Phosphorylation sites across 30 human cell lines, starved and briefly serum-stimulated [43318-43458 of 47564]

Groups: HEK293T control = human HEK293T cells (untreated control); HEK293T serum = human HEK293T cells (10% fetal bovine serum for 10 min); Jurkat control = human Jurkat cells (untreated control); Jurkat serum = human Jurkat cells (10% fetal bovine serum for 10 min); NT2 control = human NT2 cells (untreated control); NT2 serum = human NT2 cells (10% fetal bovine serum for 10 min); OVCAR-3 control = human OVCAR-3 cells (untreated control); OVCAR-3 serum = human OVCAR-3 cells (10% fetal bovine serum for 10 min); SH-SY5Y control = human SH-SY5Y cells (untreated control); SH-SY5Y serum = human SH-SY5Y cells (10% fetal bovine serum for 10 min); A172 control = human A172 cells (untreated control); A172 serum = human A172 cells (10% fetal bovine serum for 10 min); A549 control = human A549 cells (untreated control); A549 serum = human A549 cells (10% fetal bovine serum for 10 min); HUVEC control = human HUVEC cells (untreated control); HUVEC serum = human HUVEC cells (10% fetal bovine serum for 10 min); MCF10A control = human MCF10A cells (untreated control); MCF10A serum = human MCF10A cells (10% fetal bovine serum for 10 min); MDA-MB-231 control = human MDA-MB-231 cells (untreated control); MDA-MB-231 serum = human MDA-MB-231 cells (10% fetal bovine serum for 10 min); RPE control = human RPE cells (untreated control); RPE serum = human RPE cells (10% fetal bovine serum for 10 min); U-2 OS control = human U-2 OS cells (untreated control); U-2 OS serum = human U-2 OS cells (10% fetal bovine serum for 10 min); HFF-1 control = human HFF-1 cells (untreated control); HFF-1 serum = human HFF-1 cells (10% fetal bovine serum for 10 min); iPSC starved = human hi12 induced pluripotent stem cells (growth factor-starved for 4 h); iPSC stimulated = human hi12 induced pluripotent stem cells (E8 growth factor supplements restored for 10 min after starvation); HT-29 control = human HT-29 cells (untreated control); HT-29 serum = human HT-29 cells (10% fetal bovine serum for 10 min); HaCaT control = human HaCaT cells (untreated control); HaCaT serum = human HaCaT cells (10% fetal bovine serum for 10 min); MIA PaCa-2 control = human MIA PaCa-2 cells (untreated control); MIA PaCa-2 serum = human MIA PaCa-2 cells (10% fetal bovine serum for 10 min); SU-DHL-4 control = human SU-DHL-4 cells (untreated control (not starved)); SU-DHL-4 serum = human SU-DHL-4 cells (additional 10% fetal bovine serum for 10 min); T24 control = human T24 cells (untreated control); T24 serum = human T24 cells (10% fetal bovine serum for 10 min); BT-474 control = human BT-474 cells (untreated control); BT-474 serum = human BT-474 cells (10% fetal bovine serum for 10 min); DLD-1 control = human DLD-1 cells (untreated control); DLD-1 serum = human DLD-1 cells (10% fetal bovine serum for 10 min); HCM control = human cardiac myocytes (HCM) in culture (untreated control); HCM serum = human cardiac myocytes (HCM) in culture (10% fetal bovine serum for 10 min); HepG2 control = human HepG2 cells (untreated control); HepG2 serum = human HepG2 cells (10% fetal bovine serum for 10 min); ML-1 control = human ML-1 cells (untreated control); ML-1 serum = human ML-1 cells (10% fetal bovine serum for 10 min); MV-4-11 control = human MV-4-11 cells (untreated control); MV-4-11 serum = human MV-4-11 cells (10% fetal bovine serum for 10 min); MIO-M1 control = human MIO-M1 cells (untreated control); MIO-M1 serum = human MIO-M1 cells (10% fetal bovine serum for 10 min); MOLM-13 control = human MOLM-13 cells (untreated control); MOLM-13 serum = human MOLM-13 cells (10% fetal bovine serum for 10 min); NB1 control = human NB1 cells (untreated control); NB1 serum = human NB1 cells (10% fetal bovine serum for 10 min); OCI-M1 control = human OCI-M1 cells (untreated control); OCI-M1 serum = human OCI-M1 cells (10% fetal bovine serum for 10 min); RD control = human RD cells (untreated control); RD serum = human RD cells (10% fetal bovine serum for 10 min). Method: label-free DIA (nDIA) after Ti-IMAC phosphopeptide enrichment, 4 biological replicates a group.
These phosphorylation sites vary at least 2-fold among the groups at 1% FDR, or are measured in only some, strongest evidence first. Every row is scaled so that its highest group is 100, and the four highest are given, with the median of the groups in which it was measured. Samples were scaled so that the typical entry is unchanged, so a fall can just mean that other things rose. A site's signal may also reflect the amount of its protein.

• NAV3 S852 (Neuron navigator 3) [Q8IVL0]: RD control (100), RD serum (81), HFF-1 control (73), A172 control (38), median of 8 (36)
• MBOAT7 S291 (Membrane-bound acylglycerophosphatidylinositol O-acyltransferase MBOAT7) [Q96N66]: OVCAR-3 serum (100), OVCAR-3 control (78), A172 control (77), HUVEC serum (52), median of 8 (35)
• HSPA4 S556 (Heat shock 70 kDa protein 4) [P34932]: Jurkat control (100), Jurkat serum (9)
• JCAD S1007 (Junctional cadherin 5-associated protein) [Q9P266]: HCM control (100), HCM serum (38), HUVEC serum (15), HUVEC control (6)
• BIN2 S280 (Bridging integrator 2) [Q9UBW5]: MV-4-11 serum (100), MV-4-11 control (83), MOLM-13 serum (67), MOLM-13 control (65), median of 8 (42)
• KCNH7 S174 (Voltage-gated inwardly rectifying potassium channel KCNH7) [Q9NS40]: OVCAR-3 control (100), OVCAR-3 serum (64), U-2 OS serum (19), U-2 OS control (12)
• SMAD6 S187 (Mothers against decapentaplegic homolog 6) [O43541]: HFF-1 control (100), HFF-1 serum (86), OVCAR-3 serum (60), OVCAR-3 control (48), median of 6 (48)
• ENTR1 S290 (Endosome-associated-trafficking regulator 1) [Q96C92]: MIO-M1 control (100), MCF10A control (55), MIO-M1 serum (49), A549 serum (48), median of 12 (39)
• EPN2 S273 (Epsin-2) [O95208]: HFF-1 serum (100), HFF-1 control (83), MCF10A serum (51), ML-1 control (40), median of 8 (24)
• INPP5D T1012 (Phosphatidylinositol 3,4,5-trisphosphate 5-phosphatase 1) [Q92835]: DLD-1 serum (100), DLD-1 control (8), OCI-M1 control (7), OCI-M1 serum (5)
• DST S5853 (Dystonin) [Q03001]: NB1 control (100), NB1 serum (100), HFF-1 serum (55), A172 serum (47), median of 14 (38)
• FAM83B S461 (Protein FAM83B) [Q5T0W9]: HaCaT control (100), HaCaT serum (64), OVCAR-3 control (15), OVCAR-3 serum (14)
• CHEK2 S120 (Serine/threonine-protein kinase Chk2) [O96017]: RD serum (100), RD control (33), OCI-M1 control (30), MCF10A control (12), median of 6 (12)
• HNRNPF S285 (Heterogeneous nuclear ribonucleoprotein F) [P52597]: MOLM-13 control (100), MOLM-13 serum (8)
• PRRC2C T1244 (Protein PRRC2C) [Q9Y520]: A172 serum (100), OCI-M1 control (89), NT2 serum (53), OCI-M1 serum (31), median of 6 (31)
• ATG9A T673 (Autophagy-related protein 9A) [Q7Z3C6]: HaCaT control (100), HaCaT serum (89), BT-474 serum (37), BT-474 control (8)
• LCOR S63 (Ligand-dependent corepressor) [Q96JN0]: OCI-M1 serum (100), OCI-M1 control (86), OVCAR-3 serum (83), OVCAR-3 control (64), median of 14 (37)
• KNOP1 S343 (Lysine-rich nucleolar protein 1) [Q1ED39]: HepG2 control (100), A549 control (69), HepG2 serum (58), NT2 control (54), median of 12 (51)
• AHNAK2 S5741 (Protein AHNAK2) [Q8IVF2]: A172 serum (100), A172 control (10)
• DST S1382 (Dystonin) [Q03001]: MDA-MB-231 serum (100), MDA-MB-231 control (62), U-2 OS control (50), U-2 OS serum (49), median of 6 (49)
• HNRNPUL1 Y717 (Heterogeneous nuclear ribonucleoprotein U-like protein 1) [Q9BUJ2]: SH-SY5Y control (100), HEK293T control (56), NT2 control (50), SH-SY5Y serum (34), median of 6 (34)
• FOXJ1 S207 (Forkhead box protein J1) [Q92949]: HCM control (100), HCM serum (99), T24 serum (14), T24 control (5)
• ZNF638 S1106 (Zinc finger protein 638) [Q14966]: HepG2 control (100), MV-4-11 serum (85), MV-4-11 control (32), HepG2 serum (30), median of 6 (30)
• STX10 S140 (Syntaxin-10) [O60499]: MDA-MB-231 control (100), T24 control (89), MDA-MB-231 serum (62), T24 serum (57), median of 8 (54)
• LAD1 S512 (Ladinin-1) [O00515]: HaCaT serum (100), HaCaT control (43), HT-29 serum (14), OVCAR-3 serum (12), median of 6 (12)
• MTARC1 S311 (Mitochondrial amidoxime-reducing component 1) [Q5VT66]: SH-SY5Y control (100), NB1 serum (87), HEK293T serum (81), NB1 control (66), median of 8 (64)
• WDR82 T121 (WD repeat-containing protein 82) [Q6UXN9]: MOLM-13 serum (100), MOLM-13 control (5)
• SOBP S607 (Sine oculis-binding protein homolog) [A7XYQ1]: RPE control (100), RPE serum (61), iPSC starved (48), iPSC stimulated (7)
• ZC3HC1 S472 (Zinc finger C3HC-type protein 1) [Q86WB0]: NT2 control (100), RD control (93), RD serum (86), NT2 serum (69), median of 8 (21)
• ATN1 S188 (Atrophin-1) [P54259]: SH-SY5Y control (100), RD control (27), RD serum (12), SH-SY5Y serum (7)
• ZNF689 T368 (Zinc finger protein 689) [Q96CS4]: DLD-1 serum (100), HEK293T control (79), OCI-M1 serum (77), HEK293T serum (76), median of 12 (49)
• TBC1D4 T752 (TBC1 domain family member 4) [O60343]: OCI-M1 serum (100), OCI-M1 control (87), RD serum (36), RD control (12)
• AFF4 S31 (AF4/FMR2 family member 4) [Q9UHB7]: ML-1 control (100), ML-1 serum (30), HUVEC serum (24), HUVEC control (5)
• NT5DC1 Y405 (5'-nucleotidase domain-containing protein 1) [Q5TFE4]: MCF10A serum (100), RPE control (66), A549 serum (60), HaCaT control (53), median of 14 (40)
• MYNN S289 (Myoneurin) [Q9NPC7]: SU-DHL-4 serum (100), NT2 serum (68), MIA PaCa-2 serum (29), MIA PaCa-2 control (26), median of 6 (26)
• MBIP S11 (MAP3K12-binding inhibitory protein 1) [Q9NS73]: SU-DHL-4 control (100), SU-DHL-4 serum (7)
• RASGRP4 S184 (RAS guanyl-releasing protein 4) [Q8TDF6]: MV-4-11 serum (100), MOLM-13 serum (42), MV-4-11 control (37), MOLM-13 control (22), median of 8 (22)
• RBM27 T796 (RNA-binding protein 27) [Q9P2N5]: OCI-M1 control (100), DLD-1 control (53), iPSC stimulated (48), OCI-M1 serum (41), median of 10 (24)
• KMT2D S2342 (Histone-lysine N-methyltransferase 2D) [O14686]: HaCaT serum (100), HaCaT control (64), MOLM-13 serum (25), MOLM-13 control (18)
• BACH1 S688 (Transcription regulator protein BACH1) [O14867]: HT-29 serum (100), HaCaT control (63), HaCaT serum (40), OVCAR-3 control (36), median of 14 (28)
• CNOT3 S291 (CCR4-NOT transcription complex subunit 3) [O75175]: HT-29 serum (100), HT-29 control (62), T24 serum (61), MIA PaCa-2 serum (38), median of 10 (23)
• SYNE1 S5943 (Nesprin-1) [Q8NF91]: MIO-M1 control (100), RPE control (76), HFF-1 serum (69), MIO-M1 serum (67), median of 14 (46)
• GART S135 (Trifunctional purine biosynthetic protein adenosine-3) [P22102]: MOLM-13 control (100), MOLM-13 serum (66), SU-DHL-4 serum (18), SU-DHL-4 control (12)
• KIF26B S1524 (Kinesin-like protein KIF26B) [Q2KJY2]: NB1 control (100), NB1 serum (60), SH-SY5Y control (30), SH-SY5Y serum (27)
• BLTP1 S2273 (Bridge-like lipid transfer protein family member 1) [Q2LD37]: SH-SY5Y control (100), SH-SY5Y serum (76), NB1 control (45), NB1 serum (8)
• RANBP2 S1018 (E3 SUMO-protein ligase RanBP2) [P49792]: A549 control (100), A549 serum (32), OVCAR-3 control (17), OVCAR-3 serum (8)
• ANK3 S928 (Ankyrin-3) [Q12955]: ML-1 serum (100), MCF10A control (33), ML-1 control (12), MCF10A serum (5)
• TNS1 S799 (Tensin-1) [Q9HBL0]: HFF-1 serum (100), HFF-1 control (8)
• EI24 S19 (Etoposide-induced protein 2.4 homolog) [O14681]: MOLM-13 serum (100), MOLM-13 control (81), NT2 serum (21), NT2 control (7)
• SORBS3 S563 (Vinexin) [O60504]: HFF-1 serum (100), HFF-1 control (85), HUVEC control (55), HUVEC serum (47), median of 8 (39)
• TMEM132C T231 (Transmembrane protein 132C) [Q8N3T6]: RPE control (100), RPE serum (5)
• PIK3C3 S164 (Phosphatidylinositol 3-kinase catalytic subunit type 3) [Q8NEB9]: SU-DHL-4 serum (100), SU-DHL-4 control (13)
• FLNA Y1428 (Filamin-A) [P21333]: Jurkat serum (100), OCI-M1 control (57), OCI-M1 serum (50), Jurkat control (8)
• MAGED4 S195 (Melanoma-associated antigen D4) [Q96JG8]: U-2 OS serum (100), U-2 OS control (7)
• CEFIP S323 (Cardiac-enriched FHL2-interacting protein) [Q711Q0]: SU-DHL-4 control (100), SU-DHL-4 serum (76), RD control (18), RD serum (14)
• MARF1 S327 (Meiosis regulator and mRNA stability factor 1) [Q9Y4F3]: NB1 control (100), NB1 serum (7)
• BIRC6 S3289 (Dual E2 ubiquitin-conjugating enzyme/E3 ubiquitin-protein ligase BIRC6) [Q9NR09]: DLD-1 control (100), DLD-1 serum (71), SU-DHL-4 control (65), HepG2 serum (59), median of 20 (31)
• DTX2 S276 (Probable E3 ubiquitin-protein ligase DTX2) [Q86UW9]: A172 serum (100), A172 control (8)
• ZC3H12C S762 (Probable ribonuclease ZC3H12C) [Q9C0D7]: MIO-M1 serum (100), MIO-M1 control (10)
• HECTD1 S248 (E3 ubiquitin-protein ligase HECTD1) [Q9ULT8]: A172 control (100), MDA-MB-231 control (50), MOLM-13 control (40), A172 serum (37), median of 8 (30)
• HAUS6 S556 (HAUS augmin-like complex subunit 6) [Q7Z4H7]: SH-SY5Y control (100), SH-SY5Y serum (67), Jurkat control (25), Jurkat serum (16)
• NEFM S346 (Neurofilament medium polypeptide) [P07197]: SH-SY5Y serum (100), HEK293T serum (79), SH-SY5Y control (29), HEK293T control (5)
• WDR1 S137 (WD repeat-containing protein 1) [O75083]: MOLM-13 serum (100), MOLM-13 control (85), HCM serum (29), NT2 serum (27), median of 6 (27)
• CARD9 S439 (Caspase recruitment domain-containing protein 9) [Q9H257]: HepG2 serum (100), HepG2 control (40), SH-SY5Y serum (32), SH-SY5Y control (16), median of 6 (16)
• WASHC2A S1014 (WASH complex subunit 2A) [Q641Q2]: MOLM-13 serum (100), MOLM-13 control (57), RD serum (27), RD control (26), median of 6 (26)
• TRIP10 S500 (Cdc42-interacting protein 4) [Q15642]: HEK293T control (100), SH-SY5Y control (22), HEK293T serum (6), SH-SY5Y serum (6)
• SLC43A1 S285 (Large neutral amino acids transporter small subunit 3) [O75387]: SU-DHL-4 serum (100), SU-DHL-4 control (11)
• KNL1 S659 (Outer kinetochore KNL1 complex subunit KNL1) [Q8NG31]: MDA-MB-231 serum (100), MDA-MB-231 control (7)
• ZEB1 S706 (Zinc finger E-box-binding homeobox 1) [P37275]: HUVEC control (100), HUVEC serum (85), MDA-MB-231 serum (84), MDA-MB-231 control (83), median of 8 (44)
• H1-1 S2 (Histone H1.1) [Q02539]: U-2 OS control (100), U-2 OS serum (89), iPSC starved (86), SU-DHL-4 control (69), median of 8 (67)
• KATNB1 S602 (Katanin p80 WD40 repeat-containing subunit B1) [Q9BVA0]: iPSC stimulated (100), iPSC starved (57), MIA PaCa-2 control (41), U-2 OS control (41), median of 12 (26)
• MAP3K2 T158 (Mitogen-activated protein kinase kinase kinase 2) [Q9Y2U5]: HaCaT control (100), HaCaT serum (47), NB1 serum (17), NB1 control (8)
• MACF1 S4946 (Microtubule-actin cross-linking factor 1, isoforms 1/2/3/4/5) [Q9UPN3]: MOLM-13 control (100), MOLM-13 serum (90), iPSC stimulated (34), iPSC starved (6)
• CHD4 T1595 (Chromodomain-helicase-DNA-binding protein 4) [Q14839]: SH-SY5Y serum (100), ML-1 serum (61), ML-1 control (43), SH-SY5Y control (38), median of 6 (38)
• AHNAK2 S4615 (Protein AHNAK2) [Q8IVF2]: MCF10A serum (100), MCF10A control (10)
• STAU2 S558 (Double-stranded RNA-binding protein Staufen homolog 2) [Q9NUL3]: HFF-1 control (100), HFF-1 serum (10)
• NUP88 T443 (Nuclear pore complex protein Nup88) [Q99567]: Jurkat control (100), MIA PaCa-2 control (71), MIA PaCa-2 serum (50), Jurkat serum (14)
• SUCLA2 S281 (Succinate--CoA ligase [ADP-forming] subunit beta, mitochondrial) [Q9P2R7]: NB1 serum (100), NB1 control (62), U-2 OS control (17), U-2 OS serum (8)
• SNX1 T276 (Sorting nexin-1) [Q13596]: HCM serum (100), HCM control (75), HFF-1 control (23), HFF-1 serum (20)
• IRS2 T962 (Insulin receptor substrate 2) [Q9Y4H2]: HT-29 serum (100), HT-29 control (7)
• CALCOCO2 S393 (Calcium-binding and coiled-coil domain-containing protein 2) [Q13137]: HFF-1 control (100), HFF-1 serum (7)
• BAZ1A S1402 (Bromodomain adjacent to zinc finger domain protein 1A) [Q9NRL2]: HEK293T control (100), Jurkat control (76), MIA PaCa-2 control (63), MIA PaCa-2 serum (51), median of 6 (51)
• LONP1 T908 (Lon protease homolog, mitochondrial) [P36776]: ML-1 control (100), MIO-M1 control (92), MIO-M1 serum (91), RD control (82), median of 8 (79)
• UBR4 S1747 (E3 ubiquitin-protein ligase UBR4) [Q5T4S7]: HT-29 serum (100), HT-29 control (83), T24 serum (40), T24 control (34), median of 6 (34)
• SCRT1 S64 (Transcriptional repressor scratch 1) [Q9BWW7]: NB1 control (100), NB1 serum (90), SH-SY5Y control (34), SH-SY5Y serum (28)
• CIBAR1 S231 (CBY1-interacting BAR domain-containing protein 1) [A1XBS5]: RPE control (100), RPE serum (9)
• GLI2 T138 (Zinc finger protein GLI2) [P10070]: HCM serum (100), HCM control (78), OVCAR-3 serum (25), OVCAR-3 control (8)
• PPP1R3B S64 (Protein phosphatase 1 regulatory subunit 3B) [Q86XI6]: ML-1 serum (100), ML-1 control (59), OCI-M1 control (25), MOLM-13 control (17), median of 6 (17)
• MTDH S347 (Protein LYRIC) [Q86UE4]: HCM serum (100), HCM control (6)
• PHLDB3 S412 (Pleckstrin homology-like domain family B member 3) [Q6NSJ2]: HT-29 control (100), iPSC starved (40), HT-29 serum (10), iPSC stimulated (9)
• GJA1 S297 (Gap junction alpha-1 protein) [P17302]: iPSC starved (100), HCM control (76), iPSC stimulated (61), NT2 control (38), median of 6 (38)
• CENPB S307 (Major centromere autoantigen B) [P07199]: OCI-M1 control (100), OCI-M1 serum (84), MV-4-11 serum (69), BT-474 control (63), median of 10 (57)
• CHD1 S1403 (Chromodomain-helicase-DNA-binding protein 1) [O14646]: Jurkat serum (100), Jurkat control (89), OCI-M1 serum (76), OCI-M1 control (65), median of 6 (65)
• ANAPC1 S351 (Anaphase-promoting complex subunit 1) [Q9H1A4]: SH-SY5Y control (100), SH-SY5Y serum (41), MDA-MB-231 serum (39), MDA-MB-231 control (28), median of 10 (21)
• FUS T286 (RNA-binding protein FUS) [P35637]: iPSC starved (100), MV-4-11 control (7), MV-4-11 serum (6), iPSC stimulated (6)
• RAB44 S745 (Ras-related protein Rab-44) [Q7Z6P3]: MOLM-13 control (100), MOLM-13 serum (94), MV-4-11 serum (30), MV-4-11 control (25)
• SH3KBP1 S82 (SH3 domain-containing kinase-binding protein 1) [Q96B97]: SU-DHL-4 serum (100), Jurkat serum (66), SU-DHL-4 control (64), Jurkat control (58), median of 6 (58)
• CTNND2 T1122 (Catenin delta-2) [Q9UQB3]: BT-474 serum (100), BT-474 control (99), MIO-M1 serum (44), MIO-M1 control (8)
• ARHGEF12 S1170 (Rho guanine nucleotide exchange factor 12) [Q9NZN5]: BT-474 serum (100), BT-474 control (10)
• AXIN2 S244 (Axin-2) [Q9Y2T1]: HepG2 serum (100), HepG2 control (75), DLD-1 serum (70), DLD-1 control (68), median of 6 (68)
• FHIP1B S855 (FHF complex subunit HOOK-interacting protein 1B) [Q8N612]: MOLM-13 serum (100), T24 serum (23), MOLM-13 control (11), T24 control (10)
• TIAM1 S1321 (Rho guanine nucleotide exchange factor TIAM1) [Q13009]: MDA-MB-231 serum (100), MDA-MB-231 control (17)
• DVL2 S286 (Segment polarity protein dishevelled homolog DVL-2) [O14641]: RPE control (100), RPE serum (75), ML-1 control (68), A549 control (54), median of 10 (26)
• NUP98 S888 (Nuclear pore complex protein Nup98-Nup96) [P52948]: OVCAR-3 serum (100), Jurkat control (59), MIA PaCa-2 control (57), T24 serum (50), median of 18 (21)
• JUND T116 (Transcription factor JunD) [P17535]: MIO-M1 serum (100), ML-1 serum (68), MIO-M1 control (27), ML-1 control (8)
• C6orf132 S965 (Uncharacterized protein C6orf132) [Q5T0Z8]: HaCaT control (100), OVCAR-3 control (87), OVCAR-3 serum (73), HaCaT serum (71), median of 8 (28)
• PRKDC T1424 (DNA-dependent protein kinase catalytic subunit) [P78527]: DLD-1 control (100), DLD-1 serum (80), OCI-M1 control (18), OCI-M1 serum (10)
• RGCC S107 (Regulator of cell cycle RGCC) [Q9H4X1]: OVCAR-3 control (100), OVCAR-3 serum (8)
• LUZP1 Y607 (Leucine zipper protein 1) [Q86V48]: MOLM-13 control (100), DLD-1 serum (67), A172 control (59), MOLM-13 serum (59), median of 16 (24)
• ASTN1 S216 (Astrotactin-1) [O14525]: NT2 serum (100), NT2 control (84), U-2 OS control (15), U-2 OS serum (7)
• CSPP1 S401 (Centrosome and spindle pole-associated protein 1) [Q1MSJ5]: OCI-M1 control (100), OCI-M1 serum (85), MOLM-13 serum (73), RD serum (32), median of 6 (32)
• SEC62 T375 (Translocation protein SEC62) [Q99442]: HT-29 control (100), HT-29 serum (8)
• SUGT1 S79 (Protein SGT1 homolog) [Q9Y2Z0]: Jurkat serum (100), MOLM-13 control (75), MOLM-13 serum (59), Jurkat control (8)
• NCOR2 S1424 (Nuclear receptor corepressor 2) [Q9Y618]: HUVEC serum (100), A549 control (91), A549 serum (86), MCF10A serum (28), median of 6 (28)
• NCBP3 S298 (Nuclear cap-binding protein subunit 3) [Q53F19]: MOLM-13 serum (100), MOLM-13 control (98), MV-4-11 serum (92), SU-DHL-4 serum (84), median of 8 (81)
• CBFA2T3 S377 (Protein CBFA2T3) [O75081]: OCI-M1 control (100), OCI-M1 serum (64), NT2 serum (20), NT2 control (5)
• PPIP5K2 S1074 (Inositol hexakisphosphate and diphosphoinositol-pentakisphosphate kinase 2) [O43314]: RD control (100), NB1 control (100), MIO-M1 serum (84), MIO-M1 control (61), median of 6 (61)
• SUN2 T328 (SUN domain-containing protein 2) [Q9UH99]: MCF10A serum (100), MCF10A control (5)
• CDK13 S436 (Cyclin-dependent kinase 13) [Q14004]: MV-4-11 serum (100), MV-4-11 control (61), SH-SY5Y serum (36), SH-SY5Y control (5)
• PAK3 S2 (Serine/threonine-protein kinase PAK 3) [O75914]: SH-SY5Y control (100), SH-SY5Y serum (89), ML-1 control (57), ML-1 serum (56), median of 6 (56)
• IKZF1 S298 (DNA-binding protein Ikaros) [Q13422]: SU-DHL-4 serum (100), Jurkat serum (88), Jurkat control (76), SU-DHL-4 control (75), median of 8 (51)
• MAB21L4 S383 (Protein mab-21-like 4) [Q08AI8]: HaCaT control (100), HaCaT serum (51), DLD-1 serum (40), DLD-1 control (37), median of 6 (37)
• SLCO4A1 S50 (Solute carrier organic anion transporter family member 4A1) [Q96BD0]: MIA PaCa-2 serum (100), MIA PaCa-2 control (76), HaCaT control (19), HaCaT serum (12)
• TICRR S1583 (Treslin) [Q7Z2Z1]: Jurkat serum (100), Jurkat control (91), MV-4-11 control (63), MV-4-11 serum (56), median of 8 (45)
• IRF2BP2 T413 (Interferon regulatory factor 2-binding protein 2) [Q7Z5L9]: U-2 OS control (100), U-2 OS serum (55), HepG2 control (13), HepG2 serum (13)
• DDX49 S472 (Probable ATP-dependent RNA helicase DDX49) [Q9Y6V7]: NT2 serum (100), NT2 control (6)
• CAMSAP3 S1222 (Calmodulin-regulated spectrin-associated protein 3) [Q9P1Y5]: HepG2 control (100), NB1 control (42), NB1 serum (38), HepG2 serum (15), median of 6 (15)
• ERBIN S1165 (Erbin) [Q96RT1]: HFF-1 control (100), ML-1 control (51), HFF-1 serum (37), ML-1 serum (13)
• LRRC61 S188 (Leucine-rich repeat-containing protein 61) [Q9BV99]: OCI-M1 serum (100), SH-SY5Y serum (68), SH-SY5Y control (63), MDA-MB-231 control (42), median of 6 (42)
• WWTR1 T98 (WW domain-containing transcription regulator protein 1) [Q9GZV5]: HaCaT serum (100), HaCaT control (10)
• SSH2 S1283 (Protein phosphatase Slingshot homolog 2) [Q76I76]: MV-4-11 control (100), ML-1 serum (82), MV-4-11 serum (76), NB1 serum (71), median of 8 (49)
• DUSP9 S266 (Dual specificity protein phosphatase 9) [Q99956]: MIA PaCa-2 serum (100), MIA PaCa-2 control (37), A172 serum (17), A172 control (10), median of 6 (10)
• NET1 T119 (Neuroepithelial cell-transforming gene 1 protein) [Q7Z628]: BT-474 control (100), BT-474 serum (14)
• UBR4 S2892 (E3 ubiquitin-protein ligase UBR4) [Q5T4S7]: HUVEC serum (100), iPSC stimulated (95), HUVEC control (52), OCI-M1 serum (49), median of 12 (35)
• NFYA S347 (Nuclear transcription factor Y subunit alpha) [P23511]: OCI-M1 serum (100), OCI-M1 control (86), Jurkat serum (73), Jurkat control (56), median of 6 (56)
• ARAP1 T78 (Arf-GAP with Rho-GAP domain, ANK repeat and PH domain-containing protein 1) [Q96P48]: T24 control (100), iPSC starved (69), SH-SY5Y serum (67), iPSC stimulated (50), median of 14 (41)
• PIN1 S105 (Peptidyl-prolyl cis-trans isomerase NIMA-interacting 1) [Q13526]: MV-4-11 control (100), OCI-M1 serum (61), OCI-M1 control (59), MOLM-13 serum (57), median of 6 (57)
• NES S1585 (Nestin) [P48681]: iPSC stimulated (100), iPSC starved (97), RD control (46), RD serum (46), median of 6 (46)
• TRAFD1 S409 (TRAF-type zinc finger domain-containing protein 1) [O14545]: HaCaT serum (100), OVCAR-3 serum (78), HaCaT control (49), OVCAR-3 control (40), median of 6 (40)
• SHC3 S479 (SHC-transforming protein 3) [Q92529]: RPE serum (100), HCM serum (17), HCM control (16), RPE control (16), median of 6 (16)
• OFD1 S723 (Centriole and centriolar satellite protein OFD1) [O75665]: MDA-MB-231 control (100), MIA PaCa-2 control (58), MDA-MB-231 serum (32), MIA PaCa-2 serum (6)